Title: Anionic metabolites in mouse liver after iron dextran loading and total-body gamma irradiation at increasing doses (negative ion mode)

Mice were infused intravenously with iron dextran or saline to mimic transfusional iron overload. They then received split-dose caesium-137 gamma irradiation at 7 to 11 Gy, or no irradiation. Livers were taken four days later, and polar metabolites were extracted in methanol, acetonitrile and water and measured by LC-MS in negative ion mode.

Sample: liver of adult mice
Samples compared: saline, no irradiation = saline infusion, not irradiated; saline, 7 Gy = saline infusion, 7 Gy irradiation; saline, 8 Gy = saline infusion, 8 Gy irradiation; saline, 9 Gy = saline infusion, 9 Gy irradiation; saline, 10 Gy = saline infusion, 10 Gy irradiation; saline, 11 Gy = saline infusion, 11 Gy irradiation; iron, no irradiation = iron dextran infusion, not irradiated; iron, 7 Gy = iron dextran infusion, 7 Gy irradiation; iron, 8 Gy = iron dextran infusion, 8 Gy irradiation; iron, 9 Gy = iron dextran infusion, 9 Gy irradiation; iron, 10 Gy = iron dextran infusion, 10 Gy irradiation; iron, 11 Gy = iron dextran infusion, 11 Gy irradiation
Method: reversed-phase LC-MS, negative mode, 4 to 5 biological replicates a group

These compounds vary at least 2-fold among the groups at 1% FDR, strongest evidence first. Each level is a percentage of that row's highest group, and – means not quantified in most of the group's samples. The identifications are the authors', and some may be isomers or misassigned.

compound,"saline, no irradiation","saline, 7 Gy","saline, 8 Gy","saline, 9 Gy","saline, 10 Gy","saline, 11 Gy","iron, no irradiation","iron, 7 Gy","iron, 8 Gy","iron, 9 Gy","iron, 10 Gy","iron, 11 Gy"
gamma-Glutamyltaurine,34,16,14,5,7,9,91,44,53,100,48,74
ATP,71,68,100,63,17,25,25,46,25,6,5,10
4-Pyridoxic acid,81,26,13,80,56,17,65,30,29,100,54,46
NADPH,37,49,100,47,15,8,23,35,21,14,8,3
Indolepyruvic acid,29,25,26,25,27,31,74,66,63,100,90,63
S-Glutathionylcysteine,44,36,29,42,37,37,84,83,99,100,91,75
Adenylosuccinic acid,21,23,100,6,14,22,14,6,31,8,11,15
ADP,75,82,100,52,48,57,48,53,39,18,17,28
4'-Phosphopantothenic acid,100,49,34,93,48,41,60,20,21,100,39,57
Taurine,100,41,44,17,24,29,94,76,67,79,58,80
Cysteinesulfinic acid,57,37,28,36,31,22,63,100,59,69,97,80
2-Phosphoglyceric acid or 3-Phosphoglyceric acid,70,83,98,42,53,100,46,14,54,18,21,33
Arachidonic acid,45,32,27,55,35,28,56,25,33,100,53,40
Citric acid,61,74,100,28,35,82,26,29,45,33,22,18
4-Acetamidobutanoic acid,70,52,43,27,35,20,81,100,48,88,34,30
Pyrophosphate,100,82,79,99,90,76,62,37,48,69,46,51
EPA,100,68,82,53,52,28,89,58,79,90,45,49
5'-Phosphoribosyl-N-formylglycinamide,67,45,74,95,34,100,31,28,11,66,11,85
UDP-glucose,40,45,82,37,43,55,35,47,100,26,70,42
S-Lactoylglutathione,45,34,33,41,30,33,95,72,47,100,76,49
Glucosamine 1-phosphate,82,61,51,100,78,51,60,46,33,75,51,46
Quinolinic acid,100,25,29,14,19,21,85,45,33,88,46,62
2-Hydroxyglutaric acid or Citramalic acid,100,54,43,77,59,53,63,49,33,61,42,39
Stearidonic acid,100,59,79,44,63,25,85,52,62,77,38,54
Cytidine,100,75,45,71,66,72,43,43,27,32,34,23
Ribose 1-phosphate,62,67,100,50,61,89,51,33,64,33,40,48
Inosine,46,64,84,41,54,74,50,45,100,35,68,78
N-Acetylneuraminic acid,59,43,38,87,74,39,43,37,29,100,58,55
UMP,59,59,100,21,43,58,37,44,69,30,38,69
Pyridoxal,49,41,29,54,58,38,62,53,100,62,84,73
UDP-N-acetylglucosamine,38,39,71,36,40,47,50,75,100,30,70,39
IMP,71,71,94,43,50,62,50,50,100,43,47,57
"Fructose 1,6-bisphosphate or Inositol 1,4-bisphosphate",53,82,71,100,28,81,30,55,54,19,27,27
Mannitol or Sorbitol,81,51,36,100,80,64,48,35,32,68,56,39
Docosapentaenoic acid,60,49,58,41,45,33,83,46,87,100,55,61
Linoleic acid,58,39,61,41,50,31,69,41,60,100,51,71
Phosphoenolpyruvic acid,72,65,100,38,39,85,54,25,71,30,31,34
trans-4-Hydroxyproline,48,60,39,56,53,52,86,71,86,100,99,74
alpha-Linolenic acid,90,70,100,47,72,36,71,54,75,83,45,63
dTMP,100,55,36,57,57,34,69,36,29,43,36,21
ADP-ribose,67,39,66,22,100,87,71,24,45,37,45,45
Docosahexaenoic acid,85,62,66,77,67,49,86,39,73,100,71,64
Glyceraldehyde 3-phosphate or Dihydroxyacetone phosphate,74,97,76,83,69,100,49,63,66,36,58,57
Xanthine,77,63,46,78,50,46,73,57,59,100,77,62
Stearic acid,100,28,36,32,35,45,65,34,37,48,37,25
Dihomo-gamma-linolenic acid,78,44,49,66,61,36,75,32,56,100,77,52
Glycerol 3-phosphate,53,77,100,54,50,83,57,74,85,43,68,67
Malic acid,46,52,100,41,48,96,31,31,76,36,47,56
GMP,70,57,100,34,62,55,60,44,66,39,50,53
Adrenic acid,68,44,49,46,65,50,76,46,78,100,95,81
Fumaric acid,51,60,100,38,60,99,36,35,77,38,64,70
FA 18:1,70,60,85,60,72,48,100,59,94,97,83,97
FA 16:1,66,62,86,51,78,32,100,59,93,100,62,83
Allantoin,96,56,48,100,85,51,64,72,53,93,63,63

Glutathione-linked metabolites such as S-glutathionylcysteine, S-lactoylglutathione and gamma-glutamyltaurine, together with indolepyruvic acid, are higher in the iron-loaded livers. ATP and NADPH are lowest at the two highest radiation doses in saline mice and low across most iron groups. Energy nucleotides turn over within seconds after death, so their levels are sensitive to how quickly tissue was frozen.